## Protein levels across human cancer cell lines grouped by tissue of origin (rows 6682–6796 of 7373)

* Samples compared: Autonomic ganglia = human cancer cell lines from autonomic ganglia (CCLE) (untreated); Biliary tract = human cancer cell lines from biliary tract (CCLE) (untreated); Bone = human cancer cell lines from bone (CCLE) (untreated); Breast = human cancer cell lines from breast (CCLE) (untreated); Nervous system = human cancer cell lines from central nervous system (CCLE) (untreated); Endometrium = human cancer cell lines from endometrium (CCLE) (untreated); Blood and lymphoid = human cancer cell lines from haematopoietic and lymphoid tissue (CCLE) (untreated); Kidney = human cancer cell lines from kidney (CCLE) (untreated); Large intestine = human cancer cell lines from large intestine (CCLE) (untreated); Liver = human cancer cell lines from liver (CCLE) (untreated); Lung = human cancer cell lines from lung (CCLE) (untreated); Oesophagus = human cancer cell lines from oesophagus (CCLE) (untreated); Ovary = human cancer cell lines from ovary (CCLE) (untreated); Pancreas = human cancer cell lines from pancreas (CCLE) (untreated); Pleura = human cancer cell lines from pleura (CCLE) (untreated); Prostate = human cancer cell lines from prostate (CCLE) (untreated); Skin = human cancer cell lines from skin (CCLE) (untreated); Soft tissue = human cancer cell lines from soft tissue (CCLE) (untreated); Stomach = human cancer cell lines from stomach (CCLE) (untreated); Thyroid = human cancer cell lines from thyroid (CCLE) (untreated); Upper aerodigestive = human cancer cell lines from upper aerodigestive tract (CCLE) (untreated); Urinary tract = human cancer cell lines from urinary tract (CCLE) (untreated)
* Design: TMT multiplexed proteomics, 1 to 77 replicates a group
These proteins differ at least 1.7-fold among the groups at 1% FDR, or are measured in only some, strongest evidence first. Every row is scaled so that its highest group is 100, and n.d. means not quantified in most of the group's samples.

Gene name,Protein,Autonomic ganglia,Biliary tract,Bone,Breast,Nervous system,Endometrium,Blood and lymphoid,Kidney,Large intestine,Liver,Lung,Oesophagus,Ovary,Pancreas,Pleura,Prostate,Skin,Soft tissue,Stomach,Thyroid,Upper aerodigestive,Urinary tract
ELOB,Elongin-B,88,46,66,74,59,64,100,66,61,54,70,56,73,72,66,78,75,67,63,66,67,60
GNL1,Guanine nucleotide-binding protein-like 1,68,49,71,83,64,63,100,73,78,75,68,54,71,55,75,72,76,61,70,81,71,75
TMOD3,Tropomodulin-3,60,93,72,79,74,76,87,91,90,79,77,91,84,100,65,72,53,54,100,93,79,90
SMYD2,N-lysine methyltransferase SMYD2,83,100,34,60,45,43,43,79,45,65,45,50,50,42,70,44,49,47,47,70,45,52
NFS1,Cysteine desulfurase,100,99,66,57,62,74,53,60,61,73,73,79,75,66,69,90,67,58,56,62,98,61
RAB3GAP1,Rab3 GTPase-activating protein catalytic subunit,65,94,52,86,70,51,88,98,68,74,66,70,67,68,100,69,72,76,76,90,63,61
PMM1,Phosphomannomutase 1,90,44,80,77,83,74,66,100,85,59,64,61,52,58,98,67,83,87,64,70,57,84
MAT2A,S-adenosylmethionine synthase isoform type-2,59,56,69,72,61,64,92,75,80,60,71,67,74,64,100,55,73,89,83,90,54,73
WDR48,WD repeat-containing protein 48,50,79,76,72,80,100,74,61,67,80,80,75,75,72,78,94,69,84,67,99,62,76
GTF2A1,Transcription initiation factor IIA subunit 1,70,50,84,64,67,82,100,67,76,66,77,80,73,62,72,88,78,75,81,49,69,79
MAP4K2,Mitogen-activated protein kinase kinase kinase kinase 2,94,65,85,72,61,66,100,54,56,79,69,63,77,60,76,66,79,59,92,61,47,58
SYAP1,Synapse-associated protein 1,86,38,65,75,72,91,74,100,79,60,62,46,65,54,73,83,67,58,70,76,39,54
ARAP2,"Arf-GAP with Rho-GAP domain, ANK repeat and PH domain-containing protein 2",44,100,n.d.,n.d.,n.d.,n.d.,n.d.,n.d.,78,n.d.,n.d.,89,n.d.,n.d.,n.d.,n.d.,n.d.,67,n.d.,n.d.,55,n.d.
MYL6B,Myosin light chain 6B,80,61,65,61,75,59,100,80,64,64,70,65,64,59,73,89,69,83,59,51,52,72
MTFP1,Mitochondrial fission process protein 1,52,52,72,49,41,57,61,56,70,66,55,61,56,66,37,48,61,38,55,61,100,46
SNAP91,Clathrin coat assembly protein AP180,n.d.,71,39,54,71,46,38,75,47,57,51,38,55,59,100,38,53,49,42,94,48,n.d.
PDPK1,3-phosphoinositide-dependent protein kinase 1,78,58,55,93,77,91,88,100,86,71,68,66,65,63,93,63,73,75,72,74,73,63
LSG1,Large subunit GTPase 1 homolog,53,65,96,66,73,94,63,69,80,57,68,100,82,65,69,88,87,73,71,78,94,89
FUNDC2,FUN14 domain-containing protein 2,90,61,71,66,87,48,46,58,63,54,54,41,66,50,46,100,58,42,56,60,52,67
SDHA,"Succinate dehydrogenase [ubiquinone] flavoprotein subunit, mitochondrial",45,100,50,48,45,66,41,44,44,45,57,57,51,51,36,67,41,46,40,55,53,54
TUBG2,Tubulin gamma-2 chain,95,49,81,70,70,71,100,79,74,74,67,69,60,81,78,80,79,83,71,69,65,69
VPS13D,Intermembrane lipid transfer protein VPS13D,n.d.,49,40,53,57,40,49,57,50,49,50,44,47,49,100,42,55,44,58,59,54,49
NUDT22,Uridine diphosphate glucose pyrophosphatase NUDT22,90,n.d.,56,n.d.,68,83,100,59,n.d.,n.d.,n.d.,73,n.d.,61,73,64,n.d.,45,63,43,n.d.,n.d.
TELO2,Telomere length regulation protein TEL2 homolog,44,49,69,70,69,58,80,77,68,68,69,71,64,58,74,56,79,67,76,100,60,65
SMIM7,Small integral membrane protein 7,95,n.d.,66,73,100,73,41,n.d.,49,n.d.,60,n.d.,79,n.d.,79,53,55,55,n.d.,79,78,62
CCDC168,Leucine-rich repeat transmembrane protein CCDC168,n.d.,100,n.d.,45,41,46,n.d.,n.d.,48,60,n.d.,56,n.d.,n.d.,n.d.,43,n.d.,n.d.,n.d.,n.d.,75,64
AUP1,Lipid droplet-regulating VLDL assembly factor AUP1,100,80,68,58,82,55,49,65,54,69,65,66,58,66,77,49,81,72,56,56,71,57
NAA38,"N-alpha-acetyltransferase 38, NatC auxiliary subunit",60,58,68,72,54,58,100,63,83,63,72,69,67,56,84,80,66,77,76,66,62,49
NOP10,H/ACA ribonucleoprotein complex subunit 3,81,49,98,68,58,76,96,55,75,79,77,74,76,75,58,100,70,68,64,58,82,74
ATAD1,Outer mitochondrial transmembrane helix translocase,84,100,44,51,57,68,42,52,54,58,62,58,62,68,42,50,50,49,65,43,90,43
FNTB,Protein farnesyltransferase subunit beta,65,84,86,79,80,67,100,60,72,77,73,58,62,61,92,54,100,98,60,100,58,72
MLXIP,MLX-interacting protein,n.d.,n.d.,n.d.,47,n.d.,n.d.,n.d.,100,87,n.d.,66,n.d.,53,n.d.,59,48,79,n.d.,77,60,53,n.d.
ADD1,Alpha-adducin,67,48,100,48,74,55,52,73,86,71,56,59,93,71,61,59,60,60,72,47,57,56
PHETA1,Sesquipedalian-1,n.d.,n.d.,36,n.d.,n.d.,n.d.,n.d.,100,61,n.d.,n.d.,n.d.,n.d.,n.d.,65,72,n.d.,n.d.,n.d.,57,n.d.,n.d.
TOM1,Target of Myb1 membrane trafficking protein,57,56,77,80,88,64,72,100,66,85,68,52,54,78,94,74,94,74,74,63,76,74
GSS,Glutathione synthetase,58,44,57,69,64,62,73,95,87,55,66,56,51,61,95,100,84,73,76,73,52,66
TUBA1B,Tubulin alpha-1B chain,83,55,95,79,74,66,91,100,65,76,79,57,70,62,84,78,92,93,69,89,54,69
FOXRED2,FAD-dependent oxidoreductase domain-containing protein 2,n.d.,n.d.,72,68,n.d.,n.d.,n.d.,n.d.,50,n.d.,74,66,80,61,39,n.d.,78,100,67,n.d.,59,n.d.
PLSCR4,Phospholipid scramblase 4,n.d.,49,n.d.,47,n.d.,n.d.,n.d.,n.d.,41,n.d.,n.d.,39,n.d.,n.d.,n.d.,n.d.,n.d.,n.d.,n.d.,100,n.d.,84
EMG1,Ribosomal RNA small subunit methyltransferase NEP1,75,100,65,43,44,55,53,47,57,65,60,63,63,56,72,47,56,63,58,51,73,50
BBX,HMG box transcription factor BBX,100,45,74,69,58,87,79,51,67,54,60,84,74,64,68,72,73,68,60,48,74,77
PWP2,Periodic tryptophan protein 2 homolog,44,100,46,45,52,62,46,46,53,56,57,59,51,53,79,50,56,67,52,76,60,46
NUDCD3,NudC domain-containing protein 3,100,59,66,52,68,51,59,68,50,40,49,53,41,46,70,58,60,51,55,46,42,44
ATG13,Autophagy-related protein 13,n.d.,48,39,45,49,35,50,49,41,40,40,45,38,47,100,37,47,48,38,51,41,n.d.
EIF2AK1,Eukaryotic translation initiation factor 2-alpha kinase 1,74,n.d.,n.d.,100,84,73,94,n.d.,89,84,83,77,56,64,86,n.d.,61,70,66,44,61,65
IL17RA,Interleukin-17 receptor A,52,69,100,57,77,76,44,71,53,84,54,74,72,54,68,68,50,95,63,60,62,72
WWC3,Protein WWC3,n.d.,40,58,65,52,47,68,62,45,42,57,36,41,40,67,47,52,36,43,100,42,47
WDR83,WD repeat domain-containing protein 83,83,66,95,78,52,81,82,58,67,76,82,100,70,81,41,71,66,70,71,52,100,82
CPAP,Centrosomal P4.1-associated protein,89,n.d.,76,n.d.,52,77,100,n.d.,n.d.,n.d.,n.d.,80,60,55,50,n.d.,n.d.,79,56,n.d.,72,82
CTDP1,RNA polymerase II subunit A C-terminal domain phosphatase,64,72,70,67,76,73,95,67,76,75,86,70,63,56,100,69,78,86,84,67,79,97
NRBP1,Nuclear receptor-binding protein,46,38,64,56,48,44,62,64,44,47,50,49,49,47,100,46,54,63,46,63,41,49
C19orf47,Uncharacterized protein C19orf47,91,90,68,66,53,68,66,52,54,69,79,73,80,68,40,67,60,100,61,43,71,61
SEC23IP,SEC23-interacting protein,86,91,71,71,78,85,78,100,85,81,80,61,67,73,78,72,80,99,73,81,50,66
WDR77,Methylosome protein WDR77,60,77,91,71,55,72,100,54,74,73,79,66,73,63,70,85,75,88,61,65,63,81
FAM20B,Glycosaminoglycan xylosylkinase,100,95,75,84,75,57,52,64,60,72,72,64,74,74,39,52,70,67,66,92,63,70
RBBP6,E3 ubiquitin-protein ligase RBBP6,79,86,93,76,63,91,96,65,72,77,75,90,77,69,52,77,68,68,80,58,100,87
DDX3X,ATP-dependent RNA helicase DDX3X,85,47,86,79,84,90,74,74,74,79,77,79,81,73,76,80,78,85,69,100,63,75
PHF20L1,PHD finger protein 20-like protein 1,100,55,93,54,50,64,62,45,49,43,55,61,60,53,50,61,53,50,50,49,67,59
SPG7,Mitochondrial inner membrane m-AAA protease component paraplegin,36,97,74,81,75,82,57,70,85,75,79,69,74,81,74,73,67,100,85,81,93,77
COX14,Cytochrome c oxidase assembly protein COX14,n.d.,n.d.,n.d.,54,n.d.,n.d.,n.d.,55,59,n.d.,55,46,n.d.,86,n.d.,63,65,65,61,100,77,54
STX1A,Syntaxin-1A,100,n.d.,n.d.,n.d.,n.d.,n.d.,n.d.,n.d.,n.d.,n.d.,n.d.,n.d.,n.d.,n.d.,n.d.,n.d.,n.d.,46,n.d.,48,n.d.,n.d.
MRPS9,Small ribosomal subunit protein uS9m,49,79,56,58,55,59,48,51,61,66,61,61,67,65,76,58,62,71,58,100,72,58
SAE1,SUMO-activating enzyme subunit 1,85,85,86,75,74,81,100,64,67,82,82,59,72,75,75,69,86,94,88,98,55,72
STAG1,Cohesin subunit SA-1,47,64,82,65,78,70,54,67,82,70,64,77,79,73,47,55,59,65,68,100,76,72
TMEM192,Transmembrane protein 192,66,67,41,60,66,65,41,65,50,45,54,43,75,58,89,100,66,64,53,41,49,41
ALKBH6,Probable RNA/DNA demethylase ALKBH6,n.d.,60,52,n.d.,79,67,100,68,n.d.,n.d.,59,39,52,n.d.,76,89,n.d.,73,99,45,n.d.,n.d.
ANKRD17,Ankyrin repeat domain-containing protein 17,79,64,75,77,65,76,85,74,66,57,68,67,66,60,82,100,76,80,67,53,57,67
PSMG4,Proteasome assembly chaperone 4,100,77,60,65,72,63,79,86,77,58,79,64,59,62,92,65,91,77,62,65,43,56
ATP8A1,Phospholipid-transporting ATPase IA,n.d.,n.d.,53,65,n.d.,n.d.,n.d.,70,100,n.d.,81,47,n.d.,n.d.,n.d.,85,65,42,100,38,n.d.,n.d.
NOC4L,Nucleolar complex protein 4 homolog,46,86,49,49,53,67,47,56,64,65,61,59,59,59,100,62,57,63,62,58,67,53
KIF5A,Kinesin heavy chain isoform 5A,100,38,60,51,55,48,49,53,48,45,51,45,42,48,50,53,50,59,47,63,38,41
HARS1,"Histidine--tRNA ligase, cytoplasmic",93,73,52,67,64,59,68,100,66,54,65,50,69,60,82,52,77,75,61,91,46,61
ARHGAP21,Rho GTPase-activating protein 21,99,67,80,84,87,86,56,79,69,88,81,100,82,82,57,74,73,78,78,87,88,92
SGSM3,Small G protein signaling modulator 3,63,100,70,75,53,49,55,53,59,n.d.,59,51,58,66,n.d.,77,55,57,58,94,41,57
WRN,Bifunctional 3'-5' exonuclease/ATP-dependent helicase WRN,50,100,58,42,55,61,65,68,58,71,64,80,73,48,67,50,57,54,60,52,63,51
PMF1,Polyamine-modulated factor 1,60,70,93,70,77,75,100,61,70,77,70,71,79,63,41,99,58,47,63,70,78,78
GTF2I,General transcription factor II-I,60,69,93,65,76,100,69,65,68,69,74,84,70,74,38,94,53,73,77,43,68,59
SYMPK,Symplekin,52,100,70,60,67,66,65,53,64,76,73,73,70,69,60,58,64,81,67,60,85,69
SPG11,Spatacsin,n.d.,37,55,59,72,47,56,56,69,49,57,53,55,67,100,47,72,74,65,72,67,59
LURAP1L,Leucine rich adaptor protein 1-like,n.d.,n.d.,n.d.,n.d.,n.d.,n.d.,n.d.,n.d.,n.d.,n.d.,n.d.,n.d.,n.d.,n.d.,n.d.,35,n.d.,41,n.d.,100,n.d.,82
MRPS12,Small ribosomal subunit protein uS12m,100,70,56,58,53,63,77,53,68,60,65,54,59,68,50,59,67,59,64,54,90,48
DDX54,ATP-dependent RNA helicase DDX54,52,81,59,64,67,78,51,69,74,78,75,81,79,66,98,73,75,73,72,70,100,60
GCDH,"Glutaryl-CoA dehydrogenase, mitochondrial",63,84,72,72,52,82,81,41,67,75,63,78,77,60,49,100,68,68,70,66,75,62
PPP4R3A,Serine/threonine-protein phosphatase 4 regulatory subunit 3A,60,82,75,93,68,86,85,57,87,79,87,100,89,83,65,72,70,97,96,80,93,78
GHITM,Growth hormone-inducible transmembrane protein,62,77,52,68,96,79,58,95,94,72,85,72,96,100,98,87,63,65,81,62,100,77
MED13,Mediator of RNA polymerase II transcription subunit 13,72,86,100,65,79,81,56,67,69,65,71,86,81,80,60,66,71,55,81,68,86,69
AGO3,Protein argonaute-3,48,54,66,74,89,55,69,79,72,66,70,64,74,72,80,44,61,66,88,100,62,65
SRRM2,Serine/arginine repetitive matrix protein 2,75,99,92,80,65,94,85,61,80,70,78,100,77,75,59,89,65,72,77,56,84,83
HNRNPR,Heterogeneous nuclear ribonucleoprotein R,91,56,100,63,62,74,72,52,62,65,68,69,70,61,57,59,58,80,69,79,80,72
TRAPPC10,Trafficking protein particle complex subunit 10,49,89,58,75,64,51,66,80,70,55,60,62,57,65,59,63,67,47,67,100,63,74
ACAP3,"Arf-GAP with coiled-coil, ANK repeat and PH domain-containing protein 3",40,n.d.,49,75,n.d.,n.d.,100,72,64,44,55,52,47,54,n.d.,40,74,54,n.d.,90,40,47
LRRC41,Leucine-rich repeat-containing protein 41,51,n.d.,47,54,76,55,43,69,47,46,60,62,67,62,44,43,55,77,51,47,100,61
CTSK,Cathepsin K,51,n.d.,n.d.,n.d.,n.d.,n.d.,n.d.,67,n.d.,n.d.,n.d.,n.d.,n.d.,n.d.,100,n.d.,n.d.,n.d.,n.d.,n.d.,n.d.,n.d.
ZNF746,Zinc finger protein 746,63,53,70,77,73,70,100,53,79,58,67,77,73,60,48,98,79,68,59,37,66,61
MRPS22,Small ribosomal subunit protein mS22,82,87,83,60,60,83,58,45,66,68,70,100,73,79,58,84,66,60,53,69,83,55
IPO7,Importin-7,60,48,54,59,60,50,61,87,66,76,59,46,56,51,97,50,71,94,62,100,48,53
MGAM,Maltase-glucoamylase,40,n.d.,n.d.,n.d.,n.d.,n.d.,n.d.,n.d.,n.d.,51,n.d.,n.d.,n.d.,n.d.,79,n.d.,n.d.,n.d.,100,n.d.,n.d.,n.d.
HEMGN,Hemogen,n.d.,n.d.,48,n.d.,71,68,100,n.d.,n.d.,n.d.,n.d.,59,54,63,47,n.d.,n.d.,46,72,69,n.d.,n.d.
NPDC1,Neural proliferation differentiation and control protein 1,80,n.d.,n.d.,n.d.,n.d.,n.d.,n.d.,n.d.,100,n.d.,84,45,n.d.,n.d.,n.d.,n.d.,n.d.,n.d.,98,n.d.,n.d.,n.d.
AGFG1,Arf-GAP domain and FG repeat-containing protein 1,81,66,56,69,49,61,100,77,63,73,62,62,70,70,70,75,68,61,61,59,52,51
RPL15,Large ribosomal subunit protein eL15,37,73,42,63,65,48,56,72,57,66,60,51,63,59,86,49,65,72,71,100,69,55
BOD1,Biorientation of chromosomes in cell division protein 1,100,54,84,78,68,80,47,64,64,69,69,69,70,68,71,87,65,95,60,57,60,84
COPZ1,Coatomer subunit zeta-1,49,53,57,80,70,69,73,100,79,73,72,56,76,71,96,70,73,68,79,98,49,63
NUP62,Nuclear pore glycoprotein p62,83,74,100,68,56,93,100,59,72,70,74,77,71,70,54,91,67,57,60,51,81,73
NANP,N-acylneuraminate-9-phosphatase,97,n.d.,70,53,59,59,71,52,59,65,65,47,50,56,100,63,82,67,62,93,48,75
BACH1,Transcription regulator protein BACH1,84,51,59,50,39,45,64,51,59,61,59,50,51,86,100,56,63,49,55,59,69,65
NCSTN,Nicastrin,64,100,52,64,64,68,50,67,54,55,62,57,63,75,41,63,65,65,61,37,71,67
DNAJB11,DnaJ homolog subfamily B member 11,88,37,63,77,84,100,82,54,71,88,71,85,74,74,46,93,86,78,71,58,94,83
ZNF280C,Zinc finger protein 280C,64,76,100,69,57,99,79,61,76,78,89,96,95,74,61,62,65,73,76,76,87,80
CEPT1,Choline/ethanolaminephosphotransferase 1,37,100,49,56,62,65,38,57,57,55,55,65,59,62,63,41,50,59,64,75,92,67
ZC3HAV1,Zinc finger CCCH-type antiviral protein 1,71,53,77,70,91,61,90,100,74,63,76,71,69,74,70,64,73,63,66,67,78,73
GTF2E1,General transcription factor IIE subunit 1,100,73,72,66,69,92,95,83,90,91,86,84,95,87,94,75,87,99,82,52,78,93
CDKN2AIPNL,CDKN2AIP N-terminal-like protein,73,100,74,47,68,72,49,51,46,63,68,74,54,51,99,59,55,70,53,96,62,90
PUM2,Pumilio homolog 2,81,75,100,75,72,75,94,74,86,77,83,93,71,86,94,85,82,94,90,54,73,79
MIDEAS,Mitotic deacetylase-associated SANT domain protein,58,49,71,67,49,63,72,67,50,58,61,83,78,71,51,65,61,57,65,69,100,60